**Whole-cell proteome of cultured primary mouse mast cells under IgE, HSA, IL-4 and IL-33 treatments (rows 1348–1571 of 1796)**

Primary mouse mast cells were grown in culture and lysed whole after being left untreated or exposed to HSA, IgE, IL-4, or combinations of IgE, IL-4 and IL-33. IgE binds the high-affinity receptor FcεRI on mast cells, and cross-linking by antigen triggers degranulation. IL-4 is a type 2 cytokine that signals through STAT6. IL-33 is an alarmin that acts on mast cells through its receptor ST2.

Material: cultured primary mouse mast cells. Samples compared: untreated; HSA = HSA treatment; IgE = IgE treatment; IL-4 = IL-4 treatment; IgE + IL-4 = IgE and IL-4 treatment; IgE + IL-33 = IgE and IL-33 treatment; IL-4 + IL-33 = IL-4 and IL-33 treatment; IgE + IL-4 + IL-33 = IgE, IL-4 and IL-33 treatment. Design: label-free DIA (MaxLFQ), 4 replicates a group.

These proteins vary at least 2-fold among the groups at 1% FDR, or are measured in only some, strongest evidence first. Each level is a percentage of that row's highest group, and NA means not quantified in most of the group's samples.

gene_name	description	untreated	HSA	IgE	IL-4	IgE + IL-4	IgE + IL-33	IL-4 + IL-33	IgE + IL-4 + IL-33
Ebp	3-beta-hydroxysteroid-Delta(8),Delta(7)-isomerase	39	46	52	44	48	62	71	100
Lrp1b	Low-density lipoprotein receptor-related protein 1B	NA	NA	NA	100	NA	21	33	29
Mcm6	DNA replication licensing factor MCM6	100	93	89	54	47	94	73	79
Pik3c2a	Phosphatidylinositol 4-phosphate 3-kinase C2 domain-containing subunit alpha	48	50	55	91	78	67	100	89
Sec23a	Protein transport protein Sec23A	49	51	48	45	43	67	68	100
Mbnl1	Muscleblind-like protein 1	49	47	54	73	72	85	96	100
Nup133	Nuclear pore complex protein Nup133	93	82	88	75	49	100	88	81
Gpn1	GPN-loop GTPase 1	100	97	92	67	67	64	47	55
Derl1	Derlin-1	41	52	50	45	52	60	63	100
Nrm	Nurim	100	75	79	NA	32	43	35	50
Pla2g4a	Cytosolic phospholipase A2	85	87	78	54	50	100	84	89
Pheta2	Sesquipedalian-2	86	100	97	92	88	85	49	50
Vps50	Syndetin	100	82	80	63	43	83	54	62
Erf	ETS domain-containing transcription factor ERF	96	98	100	75	78	79	53	46
Crybg3	Beta/gamma crystallin domain-containing protein 3	92	91	92	63	59	100	57	48
Myo7a	Unconventional myosin-VIIa	85	100	92	71	75	80	44	67
Tmem260	Protein O-mannosyl-transferase TMEM260	93	88	90	54	36	100	45	54
Ndufb3	NADH dehydrogenase [ubiquinone] 1 beta subcomplex subunit 3	99	88	100	77	88	61	43	56
Ccdc117	Coiled-coil domain-containing protein 117	68	68	71	100	95	55	61	43
Ttyh2	Protein tweety homolog 2	58	73	73	61	100	54	47	56
Atp2a3	Sarcoplasmic/endoplasmic reticulum calcium ATPase 3	73	78	82	48	52	100	68	92
Renbp	N-acylglucosamine 2-epimerase	48	47	46	55	68	59	67	100
Ogt	UDP-N-acetylglucosamine--peptide N-acetylglucosaminyltransferase 110 kDa subunit	100	93	83	60	45	99	90	99
Cope	Coatomer subunit epsilon	55	52	42	47	44	60	69	100
Lair1	Leukocyte-associated immunoglobulin-like receptor 1	61	72	55	83	71	44	100	53
Hmgcr	3-hydroxy-3-methylglutaryl-coenzyme A reductase	36	57	NA	47	47	42	83	100
Wdr77	Methylosome protein WDR77	51	52	49	49	53	58	84	100
Zfp36l1	mRNA decay activator protein ZFP36L1	72	76	100	69	77	44	47	56
Mrps15	Small ribosomal subunit protein uS15m	95	82	85	86	39	100	82	55
Micall2	MICAL-like protein 2	37	48	41	73	60	60	100	60
Magoh/Magohb	Protein mago nashi homolog	100	87	78	55	56	58	49	55
Gpx1	Glutathione peroxidase 1	42	41	41	34	45	97	61	100
Arhgef11	Rho guanine nucleotide exchange factor (GEF) 11	100	86	98	56	68	67	NA	26
Hsdl1	Inactive hydroxysteroid dehydrogenase-like protein 1	60	71	91	36	52	100	64	90
Gns	N-acetylglucosamine-6-sulfatase	45	47	51	67	100	52	60	64
Ndufs7	NADH dehydrogenase [ubiquinone] iron-sulfur protein 7, mitochondrial	90	81	100	60	53	83	48	61
Spg11	Spatacsin	89	85	84	57	41	100	71	84
Nhsl3	NHS-like protein 3	66	73	83	90	100	53	52	49
Slc25a10	Mitochondrial dicarboxylate carrier	99	80	97	56	45	98	77	100
Chst14	Carbohydrate sulfotransferase 14	42	89	65	NA	41	67	99	100
Ndufa3	NADH dehydrogenase [ubiquinone] 1 alpha subcomplex subunit 3	55	60	62	42	58	100	74	64
Sppl2a	Signal peptide peptidase-like 2A	67	72	71	64	100	61	48	64
Tmem106a	Transmembrane protein 106A	44	63	63	75	100	72	86	72
Rcl1	RNA 3'-terminal phosphate cyclase-like protein	100	86	79	58	48	74	65	65
Prkx	cAMP-dependent protein kinase catalytic subunit PRKX	65	68	64	69	100	55	47	63
Prmt3	Protein arginine N-methyltransferase 3	100	91	77	66	49	79	79	90
Acta2/Actg2/Actc1	Actin, aortic smooth muscle	47	49	51	42	52	72	73	100
Tyw1	S-adenosyl-L-methionine-dependent tRNA 4-demethylwyosine synthase TYW1	100	72	84	46	55	84	58	62
Kdm1a	Lysine-specific histone demethylase 1A	86	100	91	59	47	90	70	75
Mcu	Calcium uniporter protein, mitochondrial	70	60	82	48	46	100	70	86
IntS13	Integrator complex subunit 13	100	82	88	55	48	89	74	78
Bdp1	Transcription factor TFIIIB component B'' homolog	83	100	84	64	65	54	46	45
Polr3c	DNA-directed RNA polymerase III subunit RPC3	100	90	88	68	64	76	48	45
Mpp1	55 kDa erythrocyte membrane protein	69	89	79	49	60	100	82	96
Zwilch	Protein zwilch homolog	100	93	91	48	NA	78	63	72
Rnf13	E3 ubiquitin-protein ligase RNF13	69	69	70	84	100	56	60	48
Mlycd	Malonyl-CoA decarboxylase, mitochondrial	87	82	100	31	54	78	48	54
Cfp	Properdin	60	60	48	56	41	87	100	84
Rpia	Ribose-5-phosphate isomerase	60	72	64	79	80	43	80	100
Kcnq5	Potassium voltage-gated channel subfamily KQT member 5	66	80	100	NA	NA	52	NA	44
Rnps1	RNA-binding protein with serine-rich domain 1	37	46	49	79	100	51	69	48
Kdm6a	Lysine-specific demethylase 6A	99	92	100	61	49	63	52	47
Clnk	Cytokine-dependent hematopoietic cell linker	36	44	38	59	42	28	100	38
Tmem33	Transmembrane protein 33	66	71	71	44	36	80	63	100
Smarcd1	SWI/SNF-related matrix-associated actin-dependent regulator of chromatin subfamily D member 1	100	89	83	61	NA	65	63	49
Phf8	Histone lysine demethylase PHF8	100	89	85	87	77	69	60	46
Ephx1	Epoxide hydrolase 1	54	66	65	50	51	100	57	62
Pon3	Serum paraoxonase/lactonase 3	50	51	56	46	50	74	71	100
Arhgap11a	Rho GTPase-activating protein 11A	95	100	83	43	51	68	53	39
Hnrnpdl	Heterogeneous nuclear ribonucleoprotein D-like	35	40	47	77	84	72	100	73
Poc5	Centrosomal protein POC5	97	92	100	78	74	65	44	NA
Rpl30	Large ribosomal subunit protein eL30	48	56	61	59	69	78	82	100
Ranbp1	Ran-specific GTPase-activating protein	44	45	51	85	64	75	100	82
Shfl	Shiftless antiviral inhibitor of ribosomal frameshifting protein homolog	42	41	65	83	100	55	83	71
Erap1	Endoplasmic reticulum aminopeptidase 1	54	54	63	48	61	62	69	100
Bap1	Ubiquitin carboxyl-terminal hydrolase BAP1	100	88	74	71	43	73	68	51
Tapbp	Tapasin	42	41	47	43	46	59	73	100
Scin	Scinderin	48	51	50	70	77	59	77	100
Ldlrad3	Low-density lipoprotein receptor class A domain-containing protein 3	NA	42	43	82	100	NA	72	63
Dhx9	ATP-dependent RNA helicase A	93	84	78	60	49	100	91	99
Alpk2	Alpha-protein kinase 2	84	75	79	94	100	58	42	49
H2-T24	Histocompatibility 2, T region locus 24	49	51	56	85	100	46	62	66
Scamp2	Secretory carrier-associated membrane protein 2	57	66	59	71	100	49	58	72
Arl2bp	ADP-ribosylation factor-like protein 2-binding protein	48	59	60	85	100	53	94	70
Tyms	Thymidylate synthase	70	62	57	64	50	62	100	84
Arhgef18	Rho guanine nucleotide exchange factor 18	77	72	77	82	100	61	59	50
Rgl3	Ral guanine nucleotide dissociation stimulator-like 3	96	89	100	80	89	89	48	69
Arpc4	Actin-related protein 2/3 complex subunit 4	54	65	57	45	50	89	69	100
Pfn1	Profilin-1	45	54	51	50	58	77	76	100
Alad	Delta-aminolevulinic acid dehydratase	83	86	84	42	52	91	69	100
Wdr1	WD repeat-containing protein 1	49	58	58	49	53	99	66	100
Impdh1	Inosine-5'-monophosphate dehydrogenase 1	74	85	64	54	49	100	72	70
Glo1	Lactoylglutathione lyase	52	49	48	64	81	59	96	100
Malsu1	Mitochondrial assembly of ribosomal large subunit protein 1	50	32	47	79	100	53	87	54
Icmt	Protein-S-isoprenylcysteine O-methyltransferase	88	93	100	37	57	96	49	68
Tinf2	TERF1-interacting nuclear factor 2	87	90	89	73	40	100	93	50
Zfp36	mRNA decay activator protein ZFP36	45	35	73	93	71	NA	100	45
Cdc42se1	CDC42 small effector protein 1	86	98	100	93	73	57	49	46
Unc5b	Netrin receptor UNC5B	69	71	56	60	49	81	96	100
Micos13	MICOS complex subunit MIC13	44	48	72	86	83	89	86	100
Ube3c	Ubiquitin-protein ligase E3C	65	62	66	58	46	81	81	100
Eno2	Gamma-enolase	68	54	50	52	57	87	94	100
Lin37	Protein lin-37 homolog	95	96	100	88	96	68	59	44
Rplp0	Large ribosomal subunit protein uL10	63	67	69	48	53	75	79	100
Gtf2h1	General transcription factor IIH subunit 1	100	79	84	54	48	63	55	56
Psmd8	26S proteasome non-ATPase regulatory subunit 8	48	50	46	56	52	70	75	100
Las2	Lung adenoma susceptibility protein 2	55	100	95	90	62	84	47	NA
Serhl	Serine hydrolase-like protein	85	70	95	51	45	100	75	80
Slc38a2	Sodium-coupled neutral amino acid symporter 2	50	76	64	66	100	44	81	80
Med12	Mediator of RNA polymerase II transcription subunit 12	99	100	95	92	43	82	41	44
Trappc6a	Trafficking protein particle complex subunit 6A	100	96	78	58	45	76	67	83
Gpaa1	GPI-anchor transamidase component GPAA1	52	49	53	43	47	77	67	100
Kcna2	Potassium voltage-gated channel subfamily A member 2	51	59	58	77	100	36	47	48
Sephs1	Selenide, water dikinase 1	51	54	60	46	54	82	82	100
Pimreg	Protein PIMREG	96	100	85	55	60	47	52	33
Mex3c	RNA-binding E3 ubiquitin-protein ligase MEX3C	37	100	99	91	99	36	58	NA
Glud1	Glutamate dehydrogenase 1, mitochondrial	71	66	84	49	62	100	60	61
Ccnd3	G1/S-specific cyclin-D3	83	71	39	40	34	74	80	100
Ptpn21	Tyrosine-protein phosphatase non-receptor type 21	75	74	88	100	92	75	74	40
Aaas	Aladin	86	81	77	55	44	77	83	100
Smc4	Structural maintenance of chromosomes protein 4	84	85	100	60	56	68	55	50
Cds2	Phosphatidate cytidylyltransferase 2	50	55	56	41	51	75	58	100
Gstp1	Glutathione S-transferase P 1	44	43	45	54	50	53	71	100
Gins3	DNA replication complex GINS protein PSF3	93	94	100	77	84	56	58	38
Cstf1	Cleavage stimulation factor subunit 1	57	60	86	45	53	93	77	100
Gabarap	Gamma-aminobutyric acid receptor-associated protein	NA	NA	NA	44	29	NA	88	100
Ptpn4	Tyrosine-protein phosphatase non-receptor type 4	38	59	72	66	100	64	NA	NA
Cycs	Cytochrome c, somatic	44	67	65	92	100	95	84	85
N4bp2l2	NEDD4-binding protein 2-like 2	100	NA	81	55	NA	38	57	30
Tpx2	Targeting protein for Xklp2	100	89	81	52	58	64	60	33
Sub1	Activated RNA polymerase II transcriptional coactivator p15	49	53	58	70	66	100	77	73
Pex6	Peroxisomal ATPase PEX6	81	89	100	56	42	88	64	72
Bnip2	BCL2/adenovirus E1B 19 kDa protein-interacting protein 2	72	84	69	60	100	49	57	77
Spire1	Protein spire homolog 1	87	81	86	100	94	53	56	50
Nipsnap3b	Protein NipSnap homolog 3B	62	71	73	54	100	68	38	53
Socs1	Suppressor of cytokine signaling 1	NA	NA	NA	47	54	NA	82	100
Pop4	Ribonuclease P protein subunit p29	88	87	79	67	48	100	75	81
Cpt1a	Carnitine O-palmitoyltransferase 1, liver isoform	NA	41	100	NA	NA	61	31	52
Maea	E3 ubiquitin-protein transferase MAEA	100	87	91	61	46	97	82	85
Atg4c	Cysteine protease ATG4C	63	73	69	47	69	100	70	98
Hm13	Signal peptide peptidase	56	64	63	46	48	65	83	100
Cers2	Ceramide synthase 2	44	56	47	51	36	67	66	100
Evi2a	Protein EVI2A	66	71	83	91	100	36	59	48
Bckdk	Branched-chain alpha-ketoacid dehydrogenase kinase	56	33	83	NA	NA	100	63	78
Setx	Probable helicase senataxin	100	86	77	47	59	81	69	43
Fbxo2	F-box only protein 2	48	47	51	NA	36	100	54	50
Zfp644	Zinc finger protein 644	57	76	87	65	100	56	52	43
Sec13	Protein SEC13 homolog	47	49	43	44	47	67	77	100
Pctp	Phosphatidylcholine transfer protein	52	50	53	71	89	60	63	100
Rpl26	Large ribosomal subunit protein uL24	49	61	63	64	60	92	73	100
Sucla2	Succinate--CoA ligase [ADP-forming] subunit beta, mitochondrial	73	60	74	48	53	100	70	72
Phgdh	D-3-phosphoglycerate dehydrogenase	92	82	83	82	61	35	100	47
Eif4h	Eukaryotic translation initiation factor 4H	43	50	50	92	77	75	100	82
Paox	Peroxisomal N(1)-acetyl-spermine/spermidine oxidase	100	82	74	60	51	49	46	57
Hexb	Beta-hexosaminidase subunit beta	82	95	99	65	100	87	47	76
Igf2r	Cation-independent mannose-6-phosphate receptor	44	57	49	44	87	73	77	100
Cep44	Centrosomal protein of 44 kDa	100	80	76	56	42	56	49	36
Hsd17b8	(3R)-3-hydroxyacyl-CoA dehydrogenase	100	79	87	46	59	94	45	63
Pdrg1	p53 and DNA damage-regulated protein 1	52	55	70	100	94	44	78	55
Nol9	Polynucleotide 5'-hydroxyl-kinase NOL9	96	92	95	48	55	100	65	67
Rnf181	E3 ubiquitin-protein ligase RNF181	52	55	50	71	62	68	100	84
Nol6	Nucleolar protein 6	100	93	83	75	40	70	72	52
Fiz1	Flt3-interacting zinc finger protein 1	96	100	96	89	84	62	64	49
Nasp	Nuclear autoantigenic sperm protein	100	87	87	87	73	53	70	47
Mon2	Protein MON2 homolog	100	91	91	62	48	87	71	88
Wdr18	WD repeat-containing protein 18	100	94	79	44	50	89	77	97
Nipsnap2	Protein NipSnap homolog 2	78	67	100	56	75	73	40	52
Nedd8	Ubiquitin-like protein NEDD8	55	70	58	83	100	46	57	55
Cbr4	3-oxoacyl-[acyl-carrier-protein] reductase	98	76	100	45	96	81	48	57
Gmppb	Mannose-1-phosphate guanylyltransferase catalytic subunit beta	41	46	45	52	52	53	65	100
Asf1a	Histone chaperone ASF1A	100	84	64	63	48	66	82	91
Cyp4f14	Leukotriene-B4 omega-hydroxylase 3	38	47	43	32	32	55	65	100
Rad54l2	Helicase ARIP4	70	100	54	NA	NA	66	31	51
Galns	N-acetylgalactosamine-6-sulfatase	63	79	73	48	68	100	65	100
Kansl2	KAT8 regulatory NSL complex subunit 2	100	97	63	65	56	62	59	46
Phf21a	PHD finger protein 21A	92	100	90	80	70	61	59	42
Rbp1	Retinol-binding protein 1	70	53	46	92	100	NA	48	34
Ppp2r3a	3222402P14Rik protein	100	81	65	72	50	72	57	45
Tmem154	Transmembrane protein 154	51	61	62	50	56	100	54	53
Aak1	AP2-associated protein kinase 1	48	56	58	100	88	73	90	83
Zmpste24	CAAX prenyl protease 1 homolog	48	53	58	44	49	62	68	100
Tex10	Testis-expressed protein 10	100	92	87	66	47	82	64	59
Acot7	Cytosolic acyl coenzyme A thioester hydrolase	51	58	50	64	77	67	74	100
Wdr83	WD repeat domain-containing protein 83	100	81	78	58	48	83	78	84
Fxn	Frataxin, mitochondrial	59	83	78	98	100	71	59	48
Actr3b	Actin-related protein 3B	51	47	58	60	54	67	61	100
Mpg	DNA-3-methyladenine glycosylase	91	100	78	42	NA	70	62	36
Ip6k1	Inositol hexakisphosphate kinase 1	78	78	100	41	44	83	57	54
Rpl14	Large ribosomal subunit protein eL14	45	50	50	52	54	68	74	100
Lman2	Vesicular integral-membrane protein VIP36	49	47	47	52	54	65	88	100
Tmed5	Transmembrane emp24 domain-containing protein 5	55	46	51	54	50	83	91	100
Slc39a10	Zinc transporter ZIP10	64	70	74	88	100	42	74	59
Ift20	Intraflagellar transport protein 20 homolog	40	NA	NA	71	77	52	100	75
S100a10	Protein S100-A10	72	67	68	49	54	100	62	58
Leng1	Leukocyte receptor cluster member 1 homolog	100	85	92	78	69	37	62	56
Acot8	Acyl-coenzyme A thioesterase 8	90	68	73	89	41	71	61	100
Msmo1	Methylsterol monooxygenase 1	42	57	50	43	40	44	65	100
Npr2	Atrial natriuretic peptide receptor 2	59	66	70	79	100	42	47	68
Phb2	Prohibitin-2	80	76	100	46	53	99	66	89
Pou2f2	POU domain, class 2, transcription factor 2	NA	NA	NA	NA	NA	100	54	42
Anapc5	Anaphase-promoting complex subunit 5	100	100	93	63	47	89	82	83
Cyb5r4	Cytochrome b5 reductase 4	74	82	79	52	45	100	71	97
Hars2	Histidine--tRNA ligase, mitochondrial	100	81	85	68	67	55	41	46
Rab6b	Ras-related protein Rab-6B	100	85	89	59	91	71	40	69
Alg8	Dolichyl pyrophosphate Glc1Man9GlcNAc2 alpha-1,3-glucosyltransferase	97	80	100	41	NA	75	71	100
Heca	Hdc homolog, cell cycle regulator	71	77	100	58	57	42	NA	NA
Ppp2r1a	Serine/threonine-protein phosphatase 2A 65 kDa regulatory subunit A alpha isoform	71	61	56	61	45	75	83	100
Sfxn3	Sideroflexin-3	68	74	83	44	52	100	55	73
Ogfod1	Prolyl 3-hydroxylase OGFOD1	100	68	61	66	61	44	50	61
Chad	Chondroadherin	53	95	64	33	100	NA	NA	NA
Rabggta	Geranylgeranyl transferase type-2 subunit alpha	59	57	53	54	50	73	73	100
Map3k5	Mitogen-activated protein kinase kinase kinase 5	100	90	86	61	50	94	82	62
Dbr1	Lariat debranching enzyme	100	82	63	59	46	66	56	56
Antkmt	Adenine nucleotide translocase lysine N-methyltransferase	100	75	85	68	44	78	82	90
Tmbim6	Bax inhibitor 1	87	78	100	46	66	96	56	87
Tut4	Terminal uridylyltransferase 4	60	77	76	93	100	55	56	45
Pola1	DNA polymerase alpha catalytic subunit	100	89	87	65	56	66	57	45
Selenot	Thioredoxin reductase-like selenoprotein T	35	53	56	38	38	61	55	100
Gigyf1	GRB10-interacting GYF protein 1	97	81	100	85	92	84	71	50
Tamm41	Phosphatidate cytidylyltransferase, mitochondrial	72	60	72	49	46	100	68	56
Dcaf10	DDB1- and CUL4-associated factor 10	80	100	89	73	97	58	52	48
Eif3e	Eukaryotic translation initiation factor 3 subunit E	70	68	56	53	48	84	81	100
Lcmt1	Leucine carboxyl methyltransferase 1	52	52	48	50	50	60	69	100
Riox1	Ribosomal oxygenase 1	100	77	90	62	39	77	67	67